**Mouse stool metabolites after acute and chronic carbon tetrachloride liver injury (targeted LC-MS, positive mode)**

Carbon tetrachloride (CCl4) is a classic hepatotoxin. Liver CYP2E1 turns it into a trichloromethyl radical that damages hepatocytes, and repeated dosing leads to chronic inflammation and fibrosis. Mice received twelve intraperitoneal injections over four weeks, three per week. The chronic groups were given 1%, 5% or 10% CCl4 in olive oil (10 mL/kg) at every injection, while the acute groups got olive oil until a single 1% or 5% CCl4 dose at the twelfth injection; feces were collected 24 h after the last injection and compared with olive-oil-only controls.

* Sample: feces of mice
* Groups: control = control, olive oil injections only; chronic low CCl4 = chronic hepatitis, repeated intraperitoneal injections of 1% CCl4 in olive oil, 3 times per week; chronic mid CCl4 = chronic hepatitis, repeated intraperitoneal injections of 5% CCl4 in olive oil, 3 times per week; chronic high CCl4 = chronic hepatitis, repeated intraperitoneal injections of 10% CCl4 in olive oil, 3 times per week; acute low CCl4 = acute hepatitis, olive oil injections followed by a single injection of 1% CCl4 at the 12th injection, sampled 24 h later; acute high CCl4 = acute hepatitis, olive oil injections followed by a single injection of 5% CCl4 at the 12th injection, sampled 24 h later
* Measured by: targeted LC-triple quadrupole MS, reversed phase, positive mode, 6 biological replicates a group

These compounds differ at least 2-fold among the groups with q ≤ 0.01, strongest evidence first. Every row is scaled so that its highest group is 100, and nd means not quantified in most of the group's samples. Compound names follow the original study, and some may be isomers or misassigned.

| metabolite | control | chronic low CCl4 | chronic mid CCl4 | chronic high CCl4 | acute low CCl4 | acute high CCl4 |
| --- | --- | --- | --- | --- | --- | --- |
| Hydroxyphenylpyruvic acid | 100 | 16 | 8 | 13 | 85 | 71 |
| Arginine | 33 | 25 | 53 | 100 | 26 | 12 |
| Tryptophan | 30 | 23 | 51 | 100 | 28 | 17 |
| 2,4-Diaminobutyric acid | 14 | 14 | 46 | 100 | 18 | 17 |
| Valine | 28 | 23 | 51 | 100 | 30 | 23 |
| Guanidoacetic acid | 28 | 24 | 50 | 100 | 28 | 22 |
| 2'-Deoxycytidine 5'-monophosphate | 29 | 31 | 23 | 35 | 68 | 100 |
| 2'-Deoxyadenosine | 26 | 38 | 55 | 100 | 65 | 51 |
| Cytosine | 44 | 42 | 76 | 96 | 77 | 100 |
| Thymine | 43 | 44 | 54 | 86 | 100 | 95 |
| Acetylcholine | 38 | 53 | 57 | 59 | 100 | 74 |

Several amino acids and related compounds (arginine, tryptophan, valine, guanidinoacetic acid, 2,4-diaminobutyric acid) rise with chronic dose, increasing at the middle dose and peaking at the highest. Hydroxyphenylpyruvic acid shows the reverse: it is high in controls and after a single dose but falls sharply in all chronic groups. Stool composition reflects diet and gut microbes as well as host metabolism, so these shifts may partly come from changes in the microbiota.